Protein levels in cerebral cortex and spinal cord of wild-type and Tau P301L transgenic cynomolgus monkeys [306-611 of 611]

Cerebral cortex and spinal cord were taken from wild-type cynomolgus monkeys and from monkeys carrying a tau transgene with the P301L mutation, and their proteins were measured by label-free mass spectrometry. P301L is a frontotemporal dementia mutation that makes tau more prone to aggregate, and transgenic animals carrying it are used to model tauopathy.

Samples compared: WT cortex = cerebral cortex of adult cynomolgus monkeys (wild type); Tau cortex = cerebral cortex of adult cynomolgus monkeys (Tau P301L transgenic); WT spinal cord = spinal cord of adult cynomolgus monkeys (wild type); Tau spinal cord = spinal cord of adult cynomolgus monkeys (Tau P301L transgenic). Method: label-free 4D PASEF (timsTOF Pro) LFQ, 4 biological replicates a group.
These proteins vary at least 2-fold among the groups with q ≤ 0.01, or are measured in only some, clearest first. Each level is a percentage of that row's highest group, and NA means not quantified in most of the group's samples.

gene_name	accession	protein	WT cortex	Tau cortex	WT spinal cord	Tau spinal cord
ECM1	G7NTT3	Extracellular matrix protein 1	20	17	100	67
RAB5A	P61271	Ras-related protein Rab-5A	14	11	100	25
GDPD4	A0A7N9D5F7	non-specific serine/threonine protein kinase	100	75	30	21
EGM_21253	A0A2K5UAI4	cytochrome-b5 reductase	36	16	82	100
RNF114	A0A2K5TV34	E3 ubiquitin-protein ligase RNF114	28	17	100	68
CTNNA2	A0A2K5WE01	Catenin alpha 2	84	100	23	33
EGM_02649	A0A8J8YSD1	Sulfurtransferase	16	16	96	100
MARK1	A0A2K5X332	non-specific serine/threonine protein kinase	100	100	49	22
EGM_07837	A0A2K5TYA2	Voltage-dependent L-type calcium channel subunit beta-1	57	100	16	11
EGM_05337	G7PP51	carnitine O-palmitoyltransferase	24	31	95	100
PRKG1	A0A2K5VZ60	cGMP-dependent protein kinase	15	26	93	100
EGM_20975	G8F5M7	Mitochondrial glutamate carrier 1	83	100	22	22
OXCT1	G7P7F3	Succinyl-CoA:3-ketoacid-coenzyme A transferase	96	100	26	37
EGM_15078	A0A8J8XFS3	Ras-related protein Rab-3	50	100	15	18
NT5DC1	A0A2K5WKB7	5-nucleotidase domain containing 1	23	12	100	45
EGM_17880	G7PEM7	Putative G-protein coupled receptor 158	73	100	13	20
EGM_09745	G7PXM2	PID domain-containing protein	58	100	17	18
BPGM	Q4R6L7	Bisphosphoglycerate mutase	19	23	100	60
A0A2K5VNF3	A0A2K5VNF3	Pyruvate kinase	31	21	70	100
CAMSAP1	A0A7N9CBU4	Calmodulin regulated spectrin associated protein 1	91	100	19	17
NDUFS5	Q4R3M6	NADH dehydrogenase [ubiquinone] iron-sulfur protein 5	71	100	20	39
PPP1R12B	A0A2K5WC23	Protein phosphatase 1 regulatory subunit	100	90	13	16
WDR37	G7PE37	WD repeat domain 37	100	95	16	31
HECW2	A0A2K5WFN1	HECT-type E3 ubiquitin transferase	100	77	14	20
JUP	A0A7N9CI73	Junction plakoglobin	38	11	100	86
EGM_15772	A0A7N9CP61	Non-imprinted in Prader-Willi/Angelman syndrome region protein 1	14	27	100	53
BBOX1	A0A2K5VJL2	gamma-butyrobetaine dioxygenase	28	21	100	71
PRNP	P67992	Major prion protein	100	97	36	27
COTL1	A0A7N9D1Q3	Coactosin like F-actin binding protein 1	27	29	100	77
ENSA	A0A2K5TU80	Endosulfine alpha	100	76	43	17
EGM_08788	A0A2K5TLI2	Terpene cyclase/mutase family member	17	14	100	56
FBXL20	G7PUL5	F-box and leucine-rich repeat protein 20	13	20	100	42
NTRK2	A0A7N9D1I7	Tyrosine-protein kinase receptor	86	100	12	62
ATXN2L	A0A2K5UUU0	Ataxin 2 like	100	69	21	15
EGM_18062	A0A2K5V4V8	Serine/threonine-protein phosphatase	86	100	19	29
SUCLG2	A0A2K5WX63	Succinate--CoA ligase	31	21	100	68
AGAP3	A0A2K5WHZ2	ArfGAP with GTPase domain, ankyrin repeat and PH domain 3	100	91	17	12
A0A2K5V7N6	A0A2K5V7N6	Macaca fascicularis brain cDNA clone: QorA-13833, similar to human aldehyde dehydrogenase 9 family, member A1 (ALDH9A1), mRNA, RefSeq: NM_000696.2	30	27	100	79
BIN3	A0A7N9C8C3	Bridging integrator 3	43	14	56	100
DOC2A	A0A2K5UUB0	Double C2 domain alpha	100	97	17	13
EGM_02102	A0A2K5VXI8	Protein-glutamine gamma-glutamyltransferase 2	16	30	55	100
EGM_02674	G7PFE3	MICAL-like protein 1	23	12	100	76
IQGAP1	A0A2K5VLI7	IQ motif containing GTPase activating protein 1	23	24	61	100
EGM_19928	A0A2K5TPE3	3-ketoacyl-CoA thiolase, mitochondrial	33	29	100	89
LRRC8B	A0A7N9CI81	Leucine rich repeat containing 8 VRAC subunit B	100	92	15	15
PHYHIP	A0A2K5VPJ1	Phytanoyl-CoA 2-hydroxylase interacting protein	65	100	15	25
EGM_09128	G7PYN3	Ig-like domain-containing protein	100	62	13	21
SERPINB6	Q4R3G2	Serpin B6	29	17	100	69
CD38	Q5VAN0	ADP-ribosyl cyclase/cyclic ADP-ribose hydrolase 1	12	14	91	100
RBSN	A0A7N9DCR3	Rabenosyn, RAB effector	86	100	18	27
EGM_15429	A0A2K5W174	Receptor expression-enhancing protein	100	54	25	12
I7GMI4	I7GMI4	Phosphoserine aminotransferase	16	15	100	79
A0A2K5VC32	A0A2K5VC32	NADP-dependent oxidoreductase domain-containing protein	32	17	100	65
EGM_16452	A0A8J8YCV3	Large neutral amino acids transporter small subunit 2	75	100	16	22
LASP1	A0A2K5TJN2	LIM and SH3 domain protein 1	85	100	27	28
MT2	P68303	Metallothionein-2	16	19	100	95
CD200	A0A2K5TQR9	CD200 molecule	100	100	23	29
EGM_01935	A0A2K5WV15	Putative aminopeptidase NPEPL1	26	13	55	100
NCK2	G7PMW0	Cytoplasmic protein	82	100	15	16
EGM_15492	A0A8J8XW05	Multifunctional fusion protein	19	21	100	38
EGM_12365	G7P093	Tectonin beta-propeller repeat-containing protein 1	79	100	29	26
EGM_20007	G8F3K7	PH, SEC7 and coiled-coil domain-containing protein 3	84	100	19	17
A0A7N9CN83	A0A7N9CN83	Tetratricopeptide repeat domain 9B	71	100	14	15
SV2A	Q4R4X3	Synaptic vesicle glycoprotein 2A	97	100	15	24
FAM131B	A0A2K5X369	Family with sequence similarity 131 member B	100	93	27	25
EGM_14577	A0A2K5WC95	Serine/threonine-protein phosphatase	98	100	25	30
VPS4B	A0A2K5VZZ1	vesicle-fusing ATPase	29	22	100	62
TJP2	A0A2K5TTL3	Tight junction protein 2	27	18	100	60
FBXO2	A0A7N9D705	F-box protein 2	33	22	100	81
EGM_15897	A0A8J8YR93	Synaptosomal-associated protein	27	22	100	96
CYRIA	G7PLN0	CYFIP related Rac1 interactor A	93	100	27	23
MEGF8	A0A2K5VIP9	Multiple EGF like domains 8	83	100	14	14
EGM_02769	G7PFW0	Tubulin--tyrosine ligase-like protein 12	26	21	100	87
EGM_04852	G7PMB6	Galectin	100	68	18	23
GUCY1A2	A0A7N9CGA1	guanylate cyclase	90	100	15	27
PAK2	G7NYS7	non-specific serine/threonine protein kinase	27	24	100	35
SERPINB1	G7P4B6	Serpin family B member 1	39	30	100	79
A0A7N9CXH8	A0A7N9CXH8	Brain acid soluble protein 1	91	100	27	24
PALD1	A0A7N9IA55	Phosphatase domain containing paladin 1	40	15	100	81
EGM_12965	A0A2K5TYE2	Rhodanese domain-containing protein	98	100	43	22
NRXN1	A0A2K5WNE0	Neurexin 1	77	100	17	25
PLCB3	A0A2K5VQX2	1-phosphatidylinositol 4,5-bisphosphate phosphodiesterase	32	14	100	89
FMNL2	A0A2K5U905	Formin like 2	23	19	100	54
EGM_09957	G7PY56	Glycogen [starch] synthase	26	25	59	100
MPDZ	A0A7N9CQ37	Multiple PDZ domain crumbs cell polarity complex component	41	16	100	81
MTAP	I7GJ70	S-methyl-5-thioadenosine phosphorylase	52	21	99	100
MAPT	A0A2K5WBE1	Microtubule-associated protein	95	100	39	28
EGM_09900	A0A2K5VAY5	Striatin N-terminal domain-containing protein	82	100	18	24
EIF5A2	A0A7N9D2S5	Eukaryotic translation initiation factor 5A2	20	32	100	100
PSIP1	G7PSB8	PC4 and SFRS1 interacting protein 1	86	100	16	33
EGM_08541	G7PVJ0	Pfetin	18	28	62	100
EGM_01648	A0A2K5V449	Ras GTPase-activating protein nGAP	64	100	19	19
EGM_15968	G7PBG2	Ubiquitin carboxyl-terminal hydrolase 8	32	20	100	36
EGM_16976	G7PBN8	Tectonin beta-propeller repeat-containing protein 2	91	100	31	19
PPP2R5B	A0A2K5VWY4	Serine/threonine-protein phosphatase 2A 56 kDa regulatory subunit	27	20	100	32
MAGED2	A0A2K5WMC1	MAGE family member D2	55	100	15	27
EGM_15841	A0A2K5UYP6	Sprouty-related, EVH1 domain-containing protein 1	64	100	24	17
EGM_02423	G7PH71	BMERB domain-containing protein	81	100	23	18
EGM_11365	A0A2K5V883	ABC transporter domain-containing protein	26	25	100	80
MAP2K1	A0A2K5TK68	Mitogen-activated protein kinase kinase 1	100	93	52	29
EGM_13248	G7P4H5	Adenylyl cyclase-associated protein	80	100	27	30
LY6H	A0A2K5WQ84	Lymphocyte antigen 6 complex locus H protein	58	100	45	16
EGM_00536	A0A2K5VK33	Arf-GAP domain-containing protein	83	100	17	41
NCAN	A0A2K5VGK7	Neurocan	95	100	22	20
ABI2	A0A7N9IF93	Abl interactor 2	74	100	31	32
DIRAS2	Q95KD9	GTP-binding protein Di-Ras2	100	66	55	20
AP3S1	A0A2K5W9L1	AP complex subunit sigma	66	100	21	34
RGS7	A0A2K5UTS3	Regulator of G protein signaling 7	79	100	26	33
EGM_21003	A0A8J8YEU4	Purine nucleoside phosphorylase	34	26	100	91
EGM_06824	G7PRW5	Aldehyde dehydrogenase X, mitochondrial	19	51	100	91
EIF2D	A0A7N9CWY5	Eukaryotic translation initiation factor 2D	18	36	82	100
EGM_01890	G7PFJ2	Opioid growth factor receptor (OGFr) conserved domain-containing protein	100	44	17	19
EGM_18725	G7Q2L5	Synapsin I	96	100	18	19
EGM_18745	A0A2K5WN56	WD repeat-containing protein 13	72	100	33	26
ROCK2	A0A2K5VGH6	non-specific serine/threonine protein kinase	84	100	35	37
NEGR1	A0A2K5WDL1	Neuronal growth regulator 1	100	86	36	21
ARHGAP21	A0A2K5WVJ2	Rho GTPase activating protein 21	90	100	37	23
FABP7	G7P392	Fatty acid binding protein 7	27	32	91	100
EGM_02838	G7PG67	Serine/threonine-protein phosphatase 6 regulatory subunit 2	100	99	48	25
ACLY	A0A2K5TWK6	ATP-citrate synthase	27	28	100	79
EGM_11574	G7Q0R2	Protein kinase C beta type	83	100	36	32
EGM_00849	A0A8J8XS57	GCS light chain	27	24	100	86
EGM_09772	A0A8J8XCE6	peptidylprolyl isomerase	71	100	41	33
PIP4K2C	A0A2K5WZX0	Phosphatidylinositol 5-phosphate 4-kinase type-2 gamma	100	81	23	23
C2CD2L	A0A7N9D0Z9	C2CD2 like	100	96	43	25
A0A7N9CMS2	A0A7N9CMS2	palmitoyl-CoA hydrolase	24	26	57	100
G7PYH2	G7PYH2	Ig-like domain-containing protein	20	27	100	87
PDCD6	A0A7N9CSF3	EF-hand domain-containing protein	40	31	100	56
PCDH9	A0A2K5VCH6	Protocadherin 9	100	98	23	22
EGM_10585	A0A2K5U1B5	Glucose-methanol-choline oxidoreductase N-terminal domain-containing protein	31	25	100	81
TNS1	A0A2K5TQ34	Tensin 1	23	38	68	100
DTD2	G7PA16	D-aminoacyl-tRNA deacylase	25	25	100	53
EGM_20303	G8F492	PX domain-containing protein	24	20	100	73
EGM_10492	G7NYV5	SLIT-ROBO Rho GTPase-activating protein 3	67	100	26	27
EGM_04202	A0A2K5V065	Protein FAM126B	95	100	19	46
SEPTIN11	Q4R555	Septin-11	87	100	35	32
STXBP1	A0A2K5WGR0	Syntaxin binding protein 1	99	100	28	29
KIF5B	G7PEP7	Kinesin-like protein	30	31	100	69
ATL3	A0A7N9IEL4	Atlastin GTPase 3	28	24	100	87
BLVRA	A0A2K5X5P8	Biliverdin reductase A	35	30	100	71
EGM_17016	G7P8Y5	Phosphofurin acidic cluster sorting protein 2	34	20	100	60
EGM_03419	A0A8J8YRW8	Neuronal kinesin heavy chain	37	29	100	77
A0A2K5WL10	A0A2K5WL10	Synaptogyrin	96	100	22	38
A0A7N9IEK1	A0A7N9IEK1	Testis cDNA clone: QtsA-13433, similar to human chromosome 12 open reading frame 4 (C12orf4)	66	100	23	33
EGM_01143	G7NUJ4	PBX homeobox interacting protein 1	38	26	100	100
EGM_13945	A0A2K5U6J0	Utrophin	28	27	75	100
DPYSL3	A0A2K5VTE7	Dihydropyrimidinase like 3	33	40	98	100
NECAP1	A0A2K5UY56	NECAP endocytosis associated 1	73	100	39	27
DMWD	A0A2K5U178	DM1 locus, WD repeat containing	70	100	32	21
PGM1	Q4R5E4	Phosphoglucomutase-1	42	36	99	100
SKIC3	A0A7N9IH26	Tetratricopeptide repeat domain 37	63	21	100	79
KATNAL1	G7PVY2	Multifunctional fusion protein	74	100	28	28
AGFG1	A0A2K5VY34	ArfGAP with FG repeats 1	72	100	45	23
DMTN	A0A2K5W5J6	Dematin actin binding protein	100	88	47	21
PRKAR2B	A0A2K5WX89	Protein kinase cAMP-dependent type II regulatory subunit beta	96	100	42	34
EGM_10154	G7PZ02	ENTH domain-containing protein	99	100	68	36
EGM_00312	A0A2K5TWX1	Rap-GAP domain-containing protein	100	90	37	32
EGM_10251	G7NZ49	1,4-alpha-glucan branching enzyme	35	33	89	100
CYB5R3	Q60HG4	NADH-cytochrome b5 reductase 3	38	34	88	100
ACSBG1	Q4R4P9	Long-chain-fatty-acid--CoA ligase ACSBG1	23	31	100	37
EGM_15564	A0A2K5W5Y7	Annexin	38	32	100	84
PSME1	P58238	Proteasome activator complex subunit 1	21	32	33	100
TLN1	G7PRZ9	Talin 1	35	29	100	99
ATP2A2	A0A2K5URT3	Calcium-transporting ATPase	95	100	36	43
ITGB2	A0A2K5U3H3	Integrin beta	29	22	94	100
CCDC25	G7PCY9	Coiled-coil domain-containing protein 25	50	27	90	100
STK39	A0A7N9D853	non-specific serine/threonine protein kinase	53	28	100	72
PPP2R2D	A0A2K5U775	Serine/threonine-protein phosphatase 2A 55 kDa regulatory subunit B	89	100	31	26
GMPR2	A0A2K5USU0	GMP reductase	40	26	100	78
EGM_00739	A0A2K5VFG7	Guanine nucleotide-binding protein subunit gamma	24	28	100	75
BCLAF1	A0A7N9IGT3	BCL2 associated transcription factor 1	100	88	25	33
MAP4	A0A2K5UU53	Microtubule-associated protein	35	29	100	99
GSTP1	A0A023JCR5	Glutathione S-transferase	35	30	100	78
ALDH1A1	Q8HYE4	Aldehyde dehydrogenase 1A1	35	30	100	95
RAB18	I7GNY8	Ras-related protein Rab-18	32	26	100	74
PFN1	A0A2K5VU17	Profilin	23	26	100	65
ALDH3A2	Q60HH8	Aldehyde dehydrogenase family 3 member A2	28	30	100	94
PGM2	A0A2K5WE15	phosphoglucomutase (alpha-D-glucose-1,6-bisphosphate-dependent)	40	33	100	96
EGM_06696	A0A8J8YEP3	Tripartite motif-containing protein 5	66	100	24	34
GLS	A0A7N9CG44	glutaminase	100	86	32	40
WARS1	G7PBM3	Tryptophan--tRNA ligase, cytoplasmic	39	35	100	77
EGM_02650	G7PFC3	Sulfurtransferase	32	31	99	100
NUDT5	A0A7N9CQS9	Nudix hydrolase 5	27	29	100	65
Q4R5P8	Q4R5P8	calcium/calmodulin-dependent protein kinase	94	100	33	29
ARRB1	A0A7N9I9C2	Arrestin beta 1	36	34	100	82
MEAK7	A0A2K5WEG9	MTOR associated protein, eak-7 homolog	37	27	100	59
SGPL1	A0A2K5X9C8	Sphingosine-1-phosphate lyase 1	31	28	85	100
NPTN	A0A2K5W4W3	Neuroplastin	79	100	28	30
PPP1R9B	A0A2K5WX32	Protein phosphatase 1 regulatory subunit 9B	99	100	29	29
L1CAM	A0A2K5UR74	L1 cell adhesion molecule	82	100	26	41
PLS3	G7Q3I2	Plastin 3	32	26	100	96
RAP1GAP2	A0A7N9CAQ6	RAP1 GTPase activating protein 2	95	100	28	30
I7GJP4	I7GJP4	Macaca fascicularis brain cDNA clone: QmoA-10214, similar to human nucleosome assembly protein 1-like 5 (NAP1L5), mRNA, RefSeq: NM_153757.1	35	26	100	51
CORO1A	Q4R4J2	Coronin-1A	87	100	38	37
LAP3	A0A2K5X7V5	Cytosol aminopeptidase	32	25	100	74
AKR1B1	A0A2K5VVX5	Aldo-keto reductase family 1 member B	38	34	100	88
GPX4	A0A2K5W309	Glutathione peroxidase	32	28	100	82
CNRIP1	Q9GKT6	CB1 cannabinoid receptor-interacting protein 1	96	100	38	35
KATNB1	A0A2K5VFA6	Katanin p80 WD40 repeat-containing subunit B1	93	100	58	30
STAT1	A0A2K5W652	Signal transducer and activator of transcription	38	32	100	97
YWHAB	Q4R572	14-3-3 protein beta/alpha	97	100	67	40
AMN1	A0A2K5W8N7	Antagonist of mitotic exit network 1 homolog	31	29	100	95
EGM_01291	G7NXA1	Ubiquitin-fold modifier-conjugating enzyme 1	32	29	100	67
EGM_03722	G7PI54	NIF system FeS cluster assembly NifU N-terminal domain-containing protein	72	100	29	44
EGM_10293	A0A7N9CUW5	CN hydrolase domain-containing protein	35	29	100	86
I7GIP6	I7GIP6	Heat shock protein beta-1	28	28	100	74
SPTBN2	A0A2K5W2X6	Spectrin beta chain	67	100	36	28
PSMB4	G8F2D0	Proteasome subunit beta type-4	97	58	28	100
PGAM5	A0A7N9CQ31	PGAM family member 5, mitochondrial serine/threonine protein phosphatase	100	80	27	33
PRDX6	Q2PFL9	Peroxiredoxin-6	34	30	100	72
UBFD1	A0A2K5VLQ9	Ubiquitin family domain containing 1	36	28	100	80
HARS1	A0A2K5U175	histidine--tRNA ligase	38	30	100	77
TATDN1	A0A2K5W2M1	TatD DNase domain containing 1	30	50	100	95
EGM_11829	A0A8J8YPC1	Uncharacterized protein	62	100	26	35
CAMK1	G7NYU8	Calcium/calmodulin dependent protein kinase I	100	86	47	27
CFL2	G7PA25	Cofilin 2	36	29	100	82
EGM_11642	A0A7N9CIJ0	TBC1 domain family member 10B	90	100	54	31
ARHGAP44	A0A2K5V9X3	Rho GTPase activating protein 44	90	100	33	31
AP2B1	A0A2K5V588	AP complex subunit beta	90	100	40	42
EGM_12481	A0A2K5V3B1	Ribosome maturation protein SBDS	32	30	100	68
EGM_07395	A0A7N9CGF9	V-SNARE coiled-coil homology domain-containing protein	100	98	33	30
G7PN52	G7PN52	ACB domain-containing protein	35	41	85	100
HADHB	Q8HXX4	Trifunctional enzyme subunit beta, mitochondrial	47	35	70	100
C11orf58	A0A2K5VVN6	Small acidic protein	100	64	33	28
CC2D1B	A0A7N9CYY9	Coiled-coil and C2 domain containing 1B	28	33	94	100
HSD17B11	Q4JK73	Estradiol 17-beta-dehydrogenase 11	42	32	100	85
ADH5	A0A7N9CN62	S-(hydroxymethyl)glutathione dehydrogenase	45	37	85	100
CAPN1	Q9GLG2	Calpain-1 catalytic subunit	37	29	100	82
GNB5	A0A2K5WBM9	G protein subunit beta 5	87	100	31	35
AP2A2	A0A2K5UXZ5	AP-2 complex subunit alpha	97	100	43	37
RAP1A	A0A2K5WF27	small monomeric GTPase	35	28	100	50
EGM_08298	G7PTC0	Fatty acid synthase	45	38	100	84
PACSIN1	A0A2K5U5M4	Protein kinase C and casein kinase substrate in neurons protein 1	93	100	29	29
ACAD10	A0A7N9C882	Acyl-CoA dehydrogenase family member 10	43	37	93	100
ACADVL	Q8HXY7	Very long-chain specific acyl-CoA dehydrogenase, mitochondrial	47	33	72	100
PTCD3	A0A2K5TNJ9	Small ribosomal subunit protein mS39	74	100	33	86
EGM_16621	G7PA91	Guanine nucleotide-binding protein subunit gamma	66	100	31	41
RDX	A0A2K5UYE0	Radixin	32	29	100	72
SARS1	Q4R4U9	Serine--tRNA ligase, cytoplasmic	43	37	100	77
EHD1	A0A2K5V399	EH domain containing 1	33	43	100	81
RMDN1	A0A7N9CGX0	Regulator of microtubule dynamics 1	33	29	51	100
RAN	Q4R4M9	GTP-binding nuclear protein Ran	34	31	100	38
PAICS	A0A7N9CIR2	Bifunctional phosphoribosylaminoimidazole carboxylase/phosphoribosylaminoimidazole succinocarboxamide synthetase	32	33	100	87
NEO1	A0A7N9CUC4	Neogenin 1	100	89	49	32
EGM_04499	A0A2K5WYA3	Septin	46	40	100	77
ATP6V1H	I7G9L5	V-type proton ATPase subunit H	98	100	41	39
ACTN1	Q2PFV7	Alpha-actinin-1	95	100	31	34
EGM_10001	G7PYE1	Myosin motor domain-containing protein	34	35	100	91
CAMSAP2	A0A2K5WVP2	Calmodulin regulated spectrin associated protein family member 2	95	100	32	40
ATP6V1D	Q4R702	V-type proton ATPase subunit D	96	100	36	46
EGM_05252	G7PNN3	Ribonuclease inhibitor	41	36	100	98
TXNL1	A0A7N9IBR0	Thioredoxin like 1	48	36	100	77
MTMR1	A0A2K5VS41	Phosphatidylinositol-3,5-bisphosphate 3-phosphatase	94	100	34	50
Q4R4H6	Q4R4H6	Brain cDNA, clone: QflA-11253, similar to human actin, gamma 1 (ACTG1)	48	36	100	78
ACAA1	A0A2K5VLB0	3-ketoacyl-CoA thiolase, peroxisomal	42	40	100	85
CMBL	G7P784	Carboxymethylenebutenolidase homolog	36	38	67	100
G7P5P9	G7P5P9	Acetyl-CoA acetyltransferase, cytosolic	47	34	88	100
RTN3	A0A2K5UPR5	Reticulon	92	100	47	32
GIT1	A0A2K5X493	GIT ArfGAP 1	87	100	41	43
EGM_05372	G7PP81	Pyruvate carboxylase	38	37	100	65
EGM_00443	G7NTF0	EF-hand domain-containing protein	100	100	42	38
PPIB	A0A2K5UAH0	Peptidyl-prolyl cis-trans isomerase	34	42	67	100
A0A2K5UK71	A0A2K5UK71	Brain cDNA, clone: QccE-15936, similar to human ADP-ribosylation factor interacting protein 2 (arfaptin2) (ARFIP2)	87	100	48	38
EGM_18473	G7PEI8	Amidohydrolase-related domain-containing protein	81	100	34	38
CTBP1	A0A2K5U4J2	C-terminal binding protein 1	74	100	38	38
EGM_07783	G7PUH3	Clathrin heavy chain	100	99	56	43
SRPK2	A0A2K5VUB8	SRSF protein kinase 2	94	100	35	49
IDH1	A0A2K5WJA5	Isocitrate dehydrogenase	39	37	76	100
PACSIN2	A0A2K5WWB5	Protein kinase C and casein kinase substrate in neurons 2	45	41	87	100
THSD4	A0A2K5VBW2	Thrombospondin type 1 domain containing 4	50	43	100	NA
TRIM3	G7PQV8	Tripartite motif-containing protein 5	96	100	55	43
AP3B2	A0A2K5U1G5	AP-3 complex subunit beta	72	100	45	39
SKP1	Q4R5B9	S-phase kinase-associated protein 1	41	38	100	62
MT3	Q2PFZ0	Metallothionein-3	100	85	40	38
EGM_12758	G7P1C2	Paraoxonase	37	35	79	100
DLG2	A0A2K5VHK4	Discs large MAGUK scaffold protein 2	88	100	42	37
EGM_02912	G7PJN1	Myelodysplasia-myeloid leukemia factor 2	94	100	50	38
GNAI2	Q4R592	Guanine nucleotide-binding protein G(i) subunit alpha-2	44	39	100	68
VCL	A0A7N9IB23	Vinculin	37	42	98	100
TTC9C	Q9BGT1	Tetratricopeptide repeat protein 9C	64	37	100	40
GPM6B	G7Q290	Glycoprotein M6B	71	100	41	38
A0A2K5TL28	A0A2K5TL28	Protein kinase domain-containing protein	82	100	42	54
EGM_19776	A0A2K5W354	Aldo-keto reductase family 1 member A1	40	41	82	100
EGM_13718	G7P2W7	Dystonin	54	45	97	100
ATP6V1C1	Q4R5H9	V-type proton ATPase subunit C 1	97	100	45	49
SOGA3	A0A2K5VGI9	SOGA family member 3	82	100	44	43
EGM_04879	A0A8J8XBV0	Protein kinase domain-containing protein	100	100	54	42
ACADM	Q8HXY8	Medium-chain specific acyl-CoA dehydrogenase, mitochondrial	44	42	100	82
ARF1	Q4R5P2	ADP-ribosylation factor 1	100	56	42	42
ETFB	A0A2K5U9N2	Electron transfer flavoprotein subunit beta	55	43	100	96
WDR47	G7NV48	WD repeat domain 47	96	100	48	46
GAS7	A0A7N9DF76	Growth arrest specific 7	100	77	56	42
EGM_13072	A0A2K5WKB0	Protein disulfide-isomerase	45	47	100	97
PRKACB	A0A2K5VKH9	cAMP-dependent protein kinase	75	100	44	42
AP2M1	Q4R706	AP-2 complex subunit mu	79	100	48	46
EGM_16687	G7PAE9	Reticulon	100	96	80	45
EGM_06024	G7PN84	Glucose 1,6-bisphosphate synthase	85	100	53	44
VPS26B	G7PPW4	VPS26, retromer complex component B	84	100	51	45
EGM_10294	A0A2K5X2K3	Mitochondrial import receptor subunit TOM70	80	100	45	50
EGM_05375	G7PP83	Spectrin beta chain	85	100	52	42
ESYT1	A0A2K5WF44	Extended synaptotagmin 1	47	48	86	100
DYNC1I1	A0A2K5TPF8	Dynein cytoplasmic 1 intermediate chain 1	100	93	86	45
MINK1	A0A2K5VF50	Misshapen like kinase 1	95	100	56	45
GNAI3	A0A2K5WIQ6	G protein subunit alpha i3	45	46	79	100
AHCY	Q4R596	Adenosylhomocysteinase	47	46	86	100
APP	P53601	Amyloid-beta precursor protein	100	98	49	55